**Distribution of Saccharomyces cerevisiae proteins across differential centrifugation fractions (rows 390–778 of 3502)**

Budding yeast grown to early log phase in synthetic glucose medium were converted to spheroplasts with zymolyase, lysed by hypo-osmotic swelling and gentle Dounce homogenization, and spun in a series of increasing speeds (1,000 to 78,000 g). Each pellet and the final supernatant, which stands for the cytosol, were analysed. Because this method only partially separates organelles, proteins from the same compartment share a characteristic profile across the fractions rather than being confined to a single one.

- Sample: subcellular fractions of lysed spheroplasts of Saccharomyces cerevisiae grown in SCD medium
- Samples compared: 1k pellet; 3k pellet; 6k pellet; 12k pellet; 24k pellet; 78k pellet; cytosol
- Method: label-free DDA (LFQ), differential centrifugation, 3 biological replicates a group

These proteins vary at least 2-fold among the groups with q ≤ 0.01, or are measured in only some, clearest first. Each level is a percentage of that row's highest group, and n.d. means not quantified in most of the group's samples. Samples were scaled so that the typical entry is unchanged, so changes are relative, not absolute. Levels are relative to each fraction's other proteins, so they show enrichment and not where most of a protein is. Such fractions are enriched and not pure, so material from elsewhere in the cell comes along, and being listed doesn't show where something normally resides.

| Gene name | 1k pellet | 3k pellet | 6k pellet | 12k pellet | 24k pellet | 78k pellet | cytosol |
| --- | --- | --- | --- | --- | --- | --- | --- |
| SPC110 | 18 | 37 | 100 | 26 | 1 | 1 | n.d. |
| YJL055W | 21 | 25 | 20 | 19 | 18 | 2 | 100 |
| ERV1 | 81 | 100 | 24 | 5 | 4 | n.d. | n.d. |
| RNR4 | 29 | 26 | 18 | 19 | 18 | 5 | 100 |
| GGC1 | 74 | 100 | 27 | <1 | n.d. | n.d. | n.d. |
| MSS116 | 76 | 100 | 26 | <1 | n.d. | n.d. | n.d. |
| SSP120 | 50 | 37 | 44 | 83 | 100 | 55 | 3 |
| NUP1 | 80 | 93 | 100 | 16 | 4 | 2 | 16 |
| SRC1 | 38 | 60 | 100 | 25 | <1 | n.d. | n.d. |
| NUP60 | 63 | 70 | 100 | 16 | 2 | 12 | 14 |
| PIL1 | 100 | 81 | 55 | 30 | 9 | 2 | 6 |
| FAP7 | 19 | 26 | 20 | 24 | 24 | 4 | 100 |
| DUG1 | 70 | 87 | 33 | 20 | 17 | 2 | 100 |
| SAM37 | 89 | 100 | 29 | <1 | n.d. | n.d. | n.d. |
| MET13 | 23 | 23 | 19 | 21 | 19 | 2 | 100 |
| GRX7 | 27 | 27 | 44 | 100 | 99 | 41 | 3 |
| VAM3 | 44 | 58 | 100 | 36 | 5 | 1 | n.d. |
| RSR1 | 95 | 100 | 99 | 61 | 22 | 7 | 2 |
| VAM6 | 40 | 41 | 100 | 60 | 24 | 2 | 2 |
| KEI1 | 32 | 36 | 46 | 99 | 100 | 40 | 4 |
| YEH2 | 100 | 98 | 92 | 88 | 49 | 4 | n.d. |
| YPR010C-A | 49 | 100 | 28 | 1 | n.d. | n.d. | n.d. |
| RSM24 | 34 | 100 | 24 | 2 | 3 | 8 | 2 |
| TRZ1 | 87 | 100 | 27 | 2 | 1 | n.d. | 62 |
| BPT1 | 37 | 52 | 100 | 51 | 21 | <1 | n.d. |
| TSA1 | 26 | 23 | 17 | 19 | 19 | 5 | 100 |
| SEC53 | 22 | 25 | 19 | 20 | 17 | 5 | 100 |
| SEC66 | 100 | 91 | 99 | 52 | 17 | 1 | n.d. |
| SFM1 | 20 | 26 | 22 | 22 | 18 | 2 | 100 |
| ERV2 | 47 | 45 | 60 | 100 | 100 | 39 | 3 |
| OSH3 | 86 | 100 | 88 | 64 | 55 | 49 | 3 |
| SEC22 | 78 | 77 | 80 | 81 | 100 | 62 | 4 |
| YIP4 | 19 | 16 | 25 | 76 | 100 | 32 | 3 |
| YME1 | 78 | 100 | 30 | <1 | n.d. | n.d. | n.d. |
| ARL3 | 33 | 34 | 59 | 100 | 73 | 17 | 3 |
| SCS7 | 72 | 87 | 100 | 53 | 15 | 1 | n.d. |
| RCY1 | 8 | 10 | 29 | 86 | 100 | 27 | 3 |
| FET3 | 78 | 64 | 100 | 92 | 60 | 11 | 2 |
| PYC1 | 20 | 15 | 11 | 13 | 15 | 2 | 100 |
| NUR1 | 28 | 58 | 100 | 26 | 1 | n.d. | n.d. |
| HXK2 | 19 | 23 | 18 | 18 | 18 | 5 | 100 |
| RKI1 | 19 | 23 | 17 | 16 | 14 | 2 | 100 |
| VPS1 | 35 | 37 | 52 | 81 | 100 | 57 | 8 |
| RSC58 | 88 | 100 | 83 | 65 | 78 | 54 | 2 |
| MEU1 | 51 | 62 | 29 | 21 | 19 | 3 | 100 |
| PGI1 | 21 | 26 | 19 | 20 | 18 | 6 | 100 |
| PMI40 | 21 | 25 | 18 | 19 | 19 | 4 | 100 |
| SER2 | 19 | 26 | 21 | 20 | 20 | 2 | 100 |
| LEU1 | 21 | 24 | 19 | 19 | 18 | 6 | 100 |
| TRS120 | 18 | 20 | 39 | 73 | 100 | 71 | 4 |
| ALA1 | 25 | 30 | 19 | 18 | 16 | 5 | 100 |
| PBP2 | 86 | 100 | 91 | 83 | 62 | 29 | 3 |
| YPT31 | 100 | 98 | 100 | 93 | 55 | 17 | 7 |
| YSP2 | 97 | 100 | 78 | 40 | 2 | n.d. | 18 |
| DYS1 | 21 | 23 | 19 | 19 | 18 | 5 | 100 |
| NTF2 | 21 | 25 | 19 | 21 | 19 | 6 | 100 |
| SEC61 | 62 | 71 | 100 | 52 | 17 | <1 | n.d. |
| NUP2 | 100 | 90 | 89 | 19 | 14 | 3 | 52 |
| ERG3 | 75 | 93 | 100 | 44 | 13 | 3 | n.d. |
| TCO89 | 49 | 73 | 100 | 38 | 4 | 1 | n.d. |
| SEA4 | 36 | 43 | 71 | 84 | 100 | 94 | 3 |
| RIB3 | 22 | 26 | 22 | 22 | 20 | 2 | 100 |
| ALT1 | 81 | 100 | 23 | 1 | 10 | 38 | n.d. |
| YCP4 | 100 | 79 | 70 | 35 | 7 | n.d. | 4 |
| POM152 | 33 | 51 | 100 | 18 | 1 | n.d. | <1 |
| OM14 | 82 | 100 | 28 | 2 | n.d. | n.d. | n.d. |
| ADE1 | 21 | 22 | 20 | 19 | 17 | 2 | 100 |
| PRO2 | 20 | 25 | 19 | 20 | 17 | 5 | 100 |
| PTC2 | 22 | 27 | 21 | 20 | 18 | 4 | 100 |
| ARG4 | 22 | 25 | 19 | 20 | 18 | 5 | 100 |
| UGA1 | 11 | 12 | 11 | 13 | 13 | 2 | 100 |
| VPS41 | 40 | 46 | 100 | 56 | 28 | 3 | n.d. |
| PRI2 | 24 | 35 | 99 | 100 | 91 | 66 | 3 |
| FLC3 | 71 | 69 | 91 | 100 | 40 | n.d. | 5 |
| CPR3 | 85 | 100 | 33 | 7 | 6 | 4 | 13 |
| EBS1 | 100 | 92 | 92 | 95 | 56 | 40 | 3 |
| STH1 | 94 | 100 | 86 | 65 | 76 | 61 | 3 |
| RGP1 | 2 | 3 | 20 | 100 | 81 | 4 | 6 |
| YKE2 | 35 | 32 | 29 | 27 | 22 | 3 | 100 |
| GUS1 | 23 | 26 | 18 | 19 | 17 | 6 | 100 |
| RSC3 | 96 | 100 | 79 | 63 | 76 | 54 | 4 |
| GPB1 | 18 | 16 | 57 | 97 | 100 | 82 | 3 |
| TRP3 | 21 | 25 | 20 | 20 | 18 | 5 | 100 |
| VAS1 | 31 | 38 | 22 | 20 | 17 | 6 | 100 |
| YNL247W | 48 | 57 | 27 | 20 | 19 | 3 | 100 |
| PXP2 | 79 | 100 | 44 | 30 | 36 | 24 | 4 |
| PXR1 | 37 | 34 | 46 | 74 | 100 | 81 | 5 |
| YTA12 | 79 | 100 | 16 | 1 | n.d. | 2 | n.d. |
| CCA1 | 49 | 62 | 28 | 20 | 16 | 3 | 100 |
| TPI1 | 24 | 30 | 24 | 22 | 19 | 6 | 100 |
| PRD1 | 74 | 88 | 43 | 28 | 14 | 2 | 100 |
| ADO1 | 25 | 28 | 22 | 21 | 19 | 6 | 100 |
| YVC1 | 31 | 42 | 100 | 46 | 19 | 1 | n.d. |
| SEC24 | 34 | 34 | 27 | 60 | 100 | 72 | 7 |
| CUB1 | 19 | 24 | 21 | 22 | 20 | 1 | 100 |
| SVF1 | 19 | 25 | 24 | 23 | 19 | 5 | 100 |
| PGM1 | 22 | 24 | 18 | 20 | 19 | 5 | 100 |
| HSC82 | 30 | 30 | 21 | 23 | 20 | 7 | 100 |
| HEK2 | 90 | 93 | 100 | 88 | 66 | 28 | 4 |
| ACB1 | 18 | 26 | 23 | 24 | 21 | 3 | 100 |
| EDC3 | 100 | 87 | 67 | 46 | 25 | 6 | 3 |
| APT1 | 16 | 22 | 16 | 17 | 16 | 5 | 100 |
| COG8 | 4 | 2 | 16 | 62 | 100 | 35 | 29 |
| AFG3 | 76 | 100 | 23 | <1 | <1 | n.d. | n.d. |
| ASP1 | 25 | 27 | 19 | 16 | 18 | 1 | 100 |
| QCR8 | 100 | 95 | 43 | 1 | n.d. | n.d. | n.d. |
| CDC60 | 22 | 25 | 20 | 19 | 18 | 6 | 100 |
| ERV29 | 88 | 98 | 100 | 85 | 98 | 55 | 4 |
| FAR8 | 92 | 100 | 89 | 39 | 4 | 2 | 2 |
| ARO8 | 22 | 26 | 19 | 18 | 18 | 5 | 100 |
| YHI9 | 21 | 28 | 19 | 21 | 17 | 3 | 100 |
| EFM5 | 19 | 24 | 19 | 21 | 18 | 4 | 100 |
| AHP1 | 22 | 26 | 23 | 22 | 18 | 6 | 100 |
| NIT3 | 86 | 100 | 36 | 16 | 15 | 4 | 81 |
| HNT1 | 29 | 35 | 22 | 20 | 16 | 5 | 100 |
| YMR226C | 21 | 25 | 19 | 19 | 18 | 7 | 100 |
| UBP15 | 4 | 7 | 22 | 71 | 100 | 50 | 25 |
| GLE2 | 47 | 70 | 100 | 22 | 12 | 17 | 4 |
| BOL1 | 72 | 100 | 22 | 4 | 3 | 6 | 12 |
| SRP40 | 40 | 26 | 45 | 76 | 100 | 73 | 7 |
| GTT3 | 23 | 35 | 100 | 26 | <1 | n.d. | n.d. |
| YDR222W | 29 | 47 | 95 | 100 | 54 | 33 | 5 |
| LAC1 | 52 | 54 | 100 | 34 | 9 | 5 | n.d. |
| PET123 | 66 | 100 | 18 | 1 | n.d. | n.d. | n.d. |
| ARG3 | 22 | 25 | 19 | 19 | 21 | 6 | 100 |
| SOD1 | 24 | 30 | 22 | 22 | 17 | 6 | 100 |
| YJU3 | 86 | 86 | 100 | 69 | 38 | 5 | 2 |
| HMF1 | 20 | 26 | 20 | 21 | 17 | 6 | 100 |
| ALD6 | 23 | 26 | 18 | 20 | 19 | 7 | 100 |
| STT4 | 100 | 93 | 90 | 65 | 17 | 2 | n.d. |
| MSC3 | 100 | 77 | 22 | 5 | 2 | 3 | 14 |
| GCN5 | 72 | 55 | 60 | 74 | 100 | 94 | 5 |
| RNR2 | 30 | 28 | 19 | 19 | 19 | 6 | 100 |
| ERG20 | 21 | 26 | 19 | 19 | 17 | 7 | 100 |
| URA4 | 20 | 24 | 19 | 18 | 17 | 4 | 100 |
| FUM1 | 89 | 100 | 31 | 8 | 9 | 12 | 25 |
| SSO1 | 100 | 94 | 70 | 81 | 66 | 19 | 6 |
| THR4 | 23 | 26 | 21 | 20 | 19 | 6 | 100 |
| ERG27 | 100 | 99 | 99 | 56 | 31 | 3 | n.d. |
| USE1 | 89 | 90 | 100 | 42 | 2 | n.d. | 4 |
| OPI1 | 44 | 61 | 100 | 56 | 24 | 4 | n.d. |
| URA1 | 24 | 27 | 24 | 21 | 18 | 4 | 100 |
| SPE3 | 21 | 24 | 20 | 19 | 19 | 4 | 100 |
| CMP2 | 15 | 18 | 22 | 23 | 18 | 2 | 100 |
| YNL134C | 21 | 23 | 20 | 20 | 20 | 3 | 100 |
| ADE6 | 23 | 27 | 20 | 20 | 19 | 6 | 100 |
| CYC1 | 69 | 100 | 24 | 5 | 6 | 13 | 7 |
| STE13 | 12 | 7 | 23 | 71 | 100 | 17 | 2 |
| ARO7 | 21 | 25 | 19 | 20 | 18 | 2 | 100 |
| PRO3 | 21 | 22 | 17 | 20 | 19 | 5 | 100 |
| ARG1 | 22 | 26 | 21 | 22 | 18 | 7 | 100 |
| SAM2 | 24 | 25 | 20 | 20 | 21 | 7 | 100 |
| CYS4 | 23 | 27 | 20 | 19 | 19 | 6 | 100 |
| HAM1 | 21 | 24 | 18 | 18 | 17 | 1 | 100 |
| SLM4 | 43 | 52 | 100 | 34 | 6 | 13 | 3 |
| GPP1 | 25 | 31 | 22 | 22 | 18 | 6 | 100 |
| FRA1 | 34 | 50 | 100 | 52 | 26 | 19 | 6 |
| ENO1 | 23 | 25 | 20 | 21 | 21 | 7 | 100 |
| HIS1 | 21 | 26 | 19 | 20 | 19 | 6 | 100 |
| HIS4 | 23 | 24 | 19 | 19 | 19 | 7 | 100 |
| LST8 | 46 | 73 | 100 | 55 | 34 | 8 | n.d. |
| ATM1 | 93 | 100 | 31 | 1 | n.d. | 27 | n.d. |
| DCS1 | 17 | 14 | 14 | 18 | 18 | 3 | 100 |
| UTP10 | 37 | 36 | 60 | 80 | 100 | 78 | 10 |
| TYR1 | 25 | 29 | 23 | 24 | 21 | 2 | 100 |
| CYS3 | 22 | 26 | 19 | 20 | 18 | 6 | 100 |
| TOP1 | 35 | 62 | 81 | 100 | 83 | 64 | 2 |
| PYP1 | 20 | 26 | 20 | 20 | 19 | 5 | 100 |
| DNF2 | 82 | 79 | 92 | 100 | 75 | 4 | n.d. |
| SAH1 | 24 | 27 | 20 | 20 | 19 | 7 | 100 |
| FES1 | 36 | 30 | 21 | 22 | 18 | 1 | 100 |
| RCF2 | 85 | 100 | 30 | <1 | n.d. | n.d. | n.d. |
| ASN1 | 24 | 27 | 21 | 21 | 19 | 7 | 100 |
| FMP42 | 30 | 46 | 100 | 41 | 3 | n.d. | n.d. |
| FIS1 | 86 | 100 | 41 | 5 | 2 | n.d. | n.d. |
| ERG7 | 100 | 94 | 81 | 64 | 69 | 4 | n.d. |
| DUO1 | 16 | 5 | 3 | 4 | 13 | 100 | 11 |
| NUP133 | 35 | 48 | 100 | 23 | 2 | 2 | 9 |
| APA1 | 24 | 27 | 21 | 21 | 19 | 6 | 100 |
| ALD2 | 3 | 4 | <1 | 4 | 3 | n.d. | 100 |
| GUK1 | 23 | 28 | 21 | 22 | 20 | 7 | 100 |
| SLH1 | 4 | 13 | 53 | 80 | 100 | 79 | 2 |
| CAF16 | 13 | 20 | 14 | 15 | 14 | 4 | 100 |
| VPS52 | 2 | 3 | 48 | 98 | 100 | 78 | 7 |
| ERG13 | 21 | 24 | 17 | 17 | 17 | 7 | 100 |
| TMA23 | 46 | 35 | 52 | 78 | 100 | 95 | 6 |
| ATP18 | 99 | 100 | 32 | 3 | n.d. | n.d. | n.d. |
| YDR341C | 21 | 24 | 19 | 19 | 18 | 7 | 100 |
| TY1A-PL/TY1A-LR2/TY1A-ER1/… | 59 | 48 | 53 | 72 | 100 | 41 | 4 |
| VMA3 | 36 | 30 | 100 | 46 | 52 | 6 | 2 |
| SBH1 | 73 | 86 | 100 | 50 | 16 | 2 | n.d. |
| GLY1 | 23 | 25 | 20 | 21 | 20 | 6 | 100 |
| SEC23 | 33 | 32 | 28 | 63 | 100 | 69 | 10 |
| HOG1 | 29 | 33 | 36 | 38 | 26 | 3 | 100 |
| DAK1 | 21 | 26 | 17 | 21 | 18 | <1 | 100 |
| YBR085C-A | 17 | 20 | 20 | 22 | 20 | 6 | 100 |
| CPA1 | 23 | 27 | 20 | 21 | 19 | 7 | 100 |
| SHE10 | 62 | 79 | 100 | 36 | 6 | n.d. | n.d. |
| TLG1 | 18 | 18 | 33 | 89 | 100 | 31 | 4 |
| YMR027W | 21 | 26 | 19 | 22 | 19 | 5 | 100 |
| SFA1 | 21 | 25 | 18 | 20 | 16 | 1 | 100 |
| SES1 | 24 | 25 | 19 | 19 | 18 | 7 | 100 |
| GRS1 | 28 | 32 | 20 | 20 | 18 | 7 | 100 |
| QCR6 | 91 | 100 | 40 | 2 | 1 | n.d. | 2 |
| HOM6 | 24 | 28 | 21 | 20 | 19 | 6 | 100 |
| GLK1 | 15 | 17 | 12 | 13 | 10 | 2 | 100 |
| ARO2 | 9 | 11 | 14 | 20 | 38 | 100 | 23 |
| GLN4 | 22 | 26 | 19 | 20 | 18 | 5 | 100 |
| RQT4 | 3 | 13 | 56 | 79 | 100 | 90 | 11 |
| BMH1 | 35 | 37 | 33 | 36 | 23 | 8 | 100 |
| COG6 | 11 | 2 | 17 | 68 | 100 | 41 | 14 |
| ENO2 | 28 | 32 | 26 | 24 | 23 | 8 | 100 |
| DYN2 | 40 | 55 | 100 | 26 | 6 | 4 | 8 |
| SWI1 | 77 | 51 | 53 | 74 | 100 | 74 | 4 |
| FUR1 | 22 | 26 | 20 | 21 | 19 | 7 | 100 |
| DLD3 | 20 | 25 | 20 | 20 | 18 | 6 | 100 |
| YKL033W-A | 21 | 23 | 21 | 19 | 20 | 1 | 100 |
| LAA1 | 1 | 4 | 39 | 49 | 64 | 100 | 62 |
| ASN2 | 23 | 24 | 18 | 19 | 19 | 5 | 100 |
| ARC1 | 25 | 27 | 19 | 21 | 19 | 7 | 100 |
| THR1 | 23 | 23 | 19 | 18 | 19 | 6 | 100 |
| PCS60 | 93 | 91 | 74 | 100 | 65 | 1 | n.d. |
| ERG12 | 25 | 27 | 22 | 20 | 20 | 3 | 100 |
| SHB17 | 18 | 21 | 17 | 17 | 17 | 2 | 100 |
| KRE6 | 69 | 70 | 93 | 100 | 75 | 23 | 10 |
| OSM1 | 91 | 100 | 96 | 52 | 28 | 2 | n.d. |
| MES1 | 24 | 26 | 19 | 21 | 18 | 7 | 100 |
| USO1 | 29 | 17 | 7 | 15 | 24 | 1 | 100 |
| ADH1 | 28 | 32 | 24 | 23 | 22 | 7 | 100 |
| TRP5 | 24 | 24 | 20 | 20 | 21 | 8 | 100 |
| PEX25 | 51 | 50 | 43 | 55 | 39 | 8 | 100 |
| KIN1 | 10 | 17 | 78 | 100 | 74 | 14 | 2 |
| PUS1 | 19 | 25 | 17 | 17 | 17 | 4 | 100 |
| ARG2 | 61 | 100 | 19 | 2 | n.d. | 4 | n.d. |
| RPL18B/RPL18A | 16 | 13 | 12 | 16 | 33 | 100 | 26 |
| TRS20 | 20 | 17 | 31 | 65 | 100 | 58 | 3 |
| MSS51 | 80 | 100 | 25 | 1 | 1 | <1 | n.d. |
| TRR1 | 23 | 24 | 19 | 19 | 19 | 7 | 100 |
| TRM82 | 24 | 25 | 20 | 19 | 21 | 4 | 100 |
| TPM1 | 25 | 28 | 22 | 23 | 18 | 7 | 100 |
| TSR4 | 18 | 22 | 14 | 17 | 17 | 3 | 100 |
| FUN12 | 16 | 13 | 10 | 16 | 35 | 100 | 28 |
| URA5 | 17 | 21 | 19 | 20 | 17 | 5 | 100 |
| CDC37 | 20 | 23 | 18 | 18 | 19 | 4 | 100 |
| COF1 | 40 | 33 | 30 | 27 | 22 | 6 | 100 |
| PSD1 | 84 | 100 | 44 | 10 | 1 | n.d. | n.d. |
| MTD1 | 9 | 19 | 12 | 14 | 12 | 3 | 100 |
| RIC1 | 7 | 5 | 25 | 100 | 89 | 9 | 5 |
| FMP52 | 83 | 100 | 72 | 57 | 39 | 11 | 6 |
| ACT1 | 60 | 47 | 33 | 31 | 27 | 11 | 100 |
| SEC4 | 98 | 100 | 100 | 89 | 52 | 18 | 9 |
| GRX1 | 17 | 20 | 17 | 20 | 19 | 3 | 100 |
| MDR1 | 6 | 4 | 15 | 67 | 100 | 46 | 8 |
| ADE57 | 23 | 25 | 19 | 19 | 19 | 5 | 100 |
| UTH1 | 71 | 71 | 100 | 70 | 53 | 12 | 4 |
| IPP1 | 24 | 28 | 23 | 24 | 21 | 8 | 100 |
| MVD1 | 21 | 26 | 20 | 19 | 19 | 7 | 100 |
| HSP82 | 30 | 31 | 21 | 21 | 20 | 3 | 100 |
| DED81 | 22 | 24 | 18 | 20 | 19 | 7 | 100 |
| AAH1 | 21 | 26 | 20 | 20 | 17 | 4 | 100 |
| STM1 | 17 | 14 | 11 | 16 | 33 | 100 | 25 |
| YGR130C | 100 | 74 | 55 | 33 | 16 | 3 | 44 |
| PPT1 | 25 | 26 | 15 | 16 | 14 | 4 | 100 |
| RPS17B/RPS17A | 20 | 16 | 11 | 19 | 34 | 100 | 31 |
| DPS1 | 25 | 28 | 19 | 21 | 18 | 9 | 100 |
| THS1 | 25 | 27 | 18 | 20 | 19 | 8 | 100 |
| TRM3 | 19 | 11 | 9 | 14 | 12 | 3 | 100 |
| TRM44 | 44 | 53 | 28 | 24 | 19 | 4 | 100 |
| TWF1 | 68 | 47 | 22 | 25 | 18 | 4 | 100 |
| TYS1 | 21 | 24 | 17 | 19 | 16 | 6 | 100 |
| NNT1 | 24 | 26 | 18 | 20 | 20 | 6 | 100 |
| TCD1 | 100 | 94 | 30 | <1 | n.d. | 2 | n.d. |
| VPS54 | 2 | 4 | 34 | 91 | 100 | 68 | 4 |
| FBA1 | 28 | 31 | 26 | 23 | 22 | 7 | 100 |
| CPT1 | 80 | 93 | 100 | 57 | 25 | 7 | n.d. |
| UTP21 | 38 | 29 | 49 | 71 | 100 | 80 | 10 |
| SAC1 | 99 | 94 | 100 | 72 | 35 | 8 | n.d. |
| KAP123 | 34 | 37 | 33 | 25 | 23 | 10 | 100 |
| KTR1 | 37 | 30 | 53 | 100 | 97 | 38 | 4 |
| ADE2 | 25 | 23 | 16 | 19 | 19 | 6 | 100 |
| VPS21 | 75 | 80 | 100 | 97 | 70 | 21 | 10 |
| TY1A-PR1/TY1A-A/TY1A-DR4/… | 47 | 40 | 39 | 64 | 100 | 33 | 5 |
| SLM1 | 58 | 53 | 84 | 100 | 52 | 2 | 15 |
| PDC1 | 28 | 31 | 23 | 24 | 23 | 8 | 100 |
| UTP5 | 39 | 42 | 62 | 83 | 100 | 80 | 12 |
| DCW1 | 86 | 84 | 100 | 92 | 45 | 5 | n.d. |
| FRS1 | 24 | 25 | 17 | 19 | 17 | 9 | 100 |
| MTR10 | 13 | 18 | 17 | 19 | 14 | 2 | 100 |
| FCY1 | 19 | 24 | 21 | 18 | 16 | 5 | 100 |
| ATG21 | 17 | 45 | 100 | 17 | 4 | 8 | n.d. |
| HOM2 | 23 | 28 | 20 | 21 | 18 | 8 | 100 |
| ILS1 | 23 | 24 | 19 | 20 | 19 | 9 | 100 |
| TY1B-JR2 | 58 | 59 | 55 | 89 | 100 | 49 | 7 |
| VMA5 | 43 | 49 | 65 | 45 | 29 | 10 | 100 |
| RCK2 | 25 | 28 | 59 | 70 | 29 | 4 | 100 |
| PMT1 | 67 | 76 | 100 | 43 | 10 | n.d. | n.d. |
| FRS2 | 29 | 29 | 20 | 23 | 22 | 10 | 100 |
| MET17 | 23 | 26 | 19 | 20 | 19 | 6 | 100 |
| MET6 | 22 | 27 | 20 | 22 | 19 | 10 | 100 |
| ADE3 | 17 | 15 | 13 | 19 | 36 | 100 | 28 |
| VPS17 | 29 | 35 | 49 | 78 | 100 | 96 | 8 |
| MYO3 | 79 | 74 | 100 | 96 | 59 | 54 | 7 |
| BNA1 | 20 | 22 | 18 | 19 | 16 | 4 | 100 |
| RPS3 | 18 | 15 | 12 | 20 | 39 | 100 | 34 |
| BMH2 | 33 | 38 | 30 | 36 | 22 | 8 | 100 |
| UTP15 | 44 | 35 | 60 | 83 | 100 | 78 | 9 |
| CPA2 | 25 | 27 | 22 | 21 | 21 | 7 | 100 |
| UTP9 | 40 | 35 | 59 | 80 | 100 | 71 | 10 |
| GND1 | 12 | 18 | 20 | 25 | 42 | 100 | 39 |
| SMM1 | 82 | 100 | 27 | 3 | n.d. | n.d. | 53 |
| CAF4 | 82 | 100 | 18 | n.d. | 3 | 12 | 3 |
| PUT2 | 53 | 100 | 19 | <1 | <1 | n.d. | n.d. |
| MRP1 | 48 | 100 | 24 | <1 | n.d. | n.d. | n.d. |
| PTR2 | 51 | 55 | 72 | 100 | 63 | 6 | n.d. |
| NAN1 | 44 | 41 | 66 | 84 | 100 | 80 | 12 |
| MIC60 | 59 | 100 | 27 | <1 | n.d. | n.d. | n.d. |
| ECM29 | 34 | 27 | 21 | 13 | 14 | 5 | 100 |
| SER33 | 22 | 23 | 19 | 20 | 18 | 5 | 100 |
| URB1 | 32 | 25 | 46 | 68 | 100 | 83 | 12 |
| RPL10 | 19 | 15 | 13 | 18 | 37 | 100 | 29 |
| TAF7 | 77 | 74 | 93 | 97 | 100 | 67 | 5 |
| URB2 | 30 | 25 | 42 | 70 | 100 | 77 | 10 |
| TRS130 | 9 | 9 | 33 | 80 | 100 | 78 | 4 |
| SSZ1 | 18 | 14 | 12 | 21 | 39 | 100 | 25 |
| STI1 | 48 | 40 | 25 | 26 | 22 | 11 | 100 |
| EGD2 | 15 | 14 | 12 | 21 | 40 | 100 | 28 |
| YBR287W | 42 | 62 | 100 | 62 | 33 | 7 | n.d. |
| PUF3 | 100 | 99 | 86 | 74 | 57 | 37 | 5 |
| MRPL50 | 72 | 100 | 26 | 2 | n.d. | n.d. | n.d. |
| CHC1 | 46 | 37 | 26 | 27 | 23 | 8 | 100 |
| DBP2 | 19 | 13 | 10 | 14 | 30 | 100 | 25 |
| ECM33 | 80 | 79 | 100 | 88 | 48 | 8 | 18 |
| NEO1 | 23 | 22 | 48 | 100 | 94 | 29 | 6 |
| VMS1 | 28 | 11 | 6 | 11 | 23 | 100 | 38 |
| CBF2 | 13 | 21 | 70 | 87 | 100 | 67 | 2 |
| ISU1 | 73 | 100 | 23 | 2 | 4 | n.d. | n.d. |
| ARO4 | 22 | 26 | 21 | 20 | 21 | 8 | 100 |
| PTC4 | 74 | 83 | 100 | 97 | 74 | 50 | 4 |
| APE1 | 89 | 72 | 70 | 40 | 28 | 6 | 100 |
| TRE2 | 8 | 5 | 26 | 89 | 100 | 16 | 2 |
| ZUO1 | 18 | 15 | 12 | 21 | 40 | 100 | 27 |
| QNS1 | 35 | 34 | 23 | 23 | 20 | 5 | 100 |
| SKT5 | 50 | 54 | 100 | 91 | 63 | 61 | 7 |
| INO80 | 98 | 100 | 72 | 70 | 85 | 29 | 3 |
| TOP2 | 77 | 95 | 96 | 100 | 97 | 77 | 5 |
| SMC1 | 56 | 69 | 89 | 87 | 95 | 100 | 7 |
| PDR16 | 60 | 54 | 89 | 100 | 84 | 40 | 9 |
| YGL159W | 5 | 6 | n.d. | 3 | 5 | n.d. | 100 |
| VNX1 | 39 | 51 | 100 | 44 | 5 | n.d. | n.d. |
| TCB2 | 100 | 90 | 65 | 54 | 21 | <1 | 21 |
| LIA1 | 26 | 30 | 25 | 27 | 23 | 10 | 100 |
| FPR1 | 24 | 28 | 22 | 26 | 25 | 11 | 100 |
| HOS3 | 37 | 63 | 100 | 82 | 73 | 50 | 7 |
| URA3 | 24 | 25 | 21 | 19 | 17 | 5 | 100 |
| PSE1 | 45 | 56 | 60 | 34 | 26 | 5 | 100 |
| RPS7B | 22 | 18 | 14 | 22 | 39 | 100 | 35 |
| RFS1 | 100 | 78 | 66 | 29 | 5 | n.d. | 2 |
| MLP1 | 100 | 85 | 89 | 23 | 1 | 2 | 51 |
| CDC12 | 72 | 69 | 100 | 72 | 26 | 22 | 11 |
| ASF1 | 24 | 24 | 18 | 19 | 20 | 7 | 100 |
| ADK1 | 22 | 30 | 22 | 23 | 20 | 10 | 100 |
| PAN6 | 18 | 22 | 18 | 16 | 15 | 4 | 100 |
| UTR2 | 66 | 82 | 100 | 75 | 32 | 6 | 5 |
| RNA1 | 22 | 26 | 22 | 23 | 23 | 8 | 100 |
| RPS7A | 22 | 19 | 14 | 21 | 37 | 100 | 34 |
| YPD1 | 17 | 19 | 17 | 15 | 18 | 6 | 100 |
| MOT1 | 77 | 92 | 90 | 89 | 100 | 99 | 4 |
| RRP5 | 50 | 44 | 68 | 85 | 100 | 91 | 13 |
| PTH2 | 74 | 100 | 45 | 10 | 3 | n.d. | n.d. |
| LSB1 | 100 | 91 | 92 | 68 | 42 | 7 | 90 |
| UGP1 | 11 | 22 | 52 | 75 | 100 | 83 | 17 |
| TAL1 | 26 | 28 | 18 | 20 | 19 | 11 | 100 |
| CNB1 | 27 | 28 | 32 | 30 | 25 | 9 | 100 |
| PYC2 | 27 | 28 | 20 | 21 | 19 | 10 | 100 |
| TIM8 | 100 | 100 | 17 | 2 | 1 | n.d. | 3 |
| SAM1 | 21 | 23 | 19 | 20 | 20 | 6 | 100 |
| GFA1 | 28 | 26 | 22 | 23 | 23 | 10 | 100 |
| IDP3/IDP2 | 97 | 100 | 27 | <1 | 2 | <1 | n.d. |
| TUB2 | 25 | 22 | 17 | 17 | 21 | 10 | 100 |
| ZEO1 | 76 | 77 | 100 | 70 | 31 | 7 | 21 |
| YPT1 | 52 | 53 | 90 | 100 | 74 | 27 | 12 |
| CDC19 | 26 | 29 | 22 | 23 | 22 | 10 | 100 |
| DIP2 | 39 | 34 | 52 | 72 | 100 | 83 | 13 |
| RPS1A | 22 | 18 | 14 | 20 | 38 | 100 | 34 |
| PFK2 | 17 | 16 | 15 | 28 | 52 | 100 | 39 |
| ATG26 | 3 | 14 | 85 | 100 | 67 | 9 | 4 |
| RPS26A | 21 | 17 | 12 | 19 | 33 | 100 | 31 |
| RPL8B | 19 | 16 | 15 | 21 | 37 | 100 | 28 |
| MLP2 | 53 | 74 | 100 | 36 | 27 | 10 | <1 |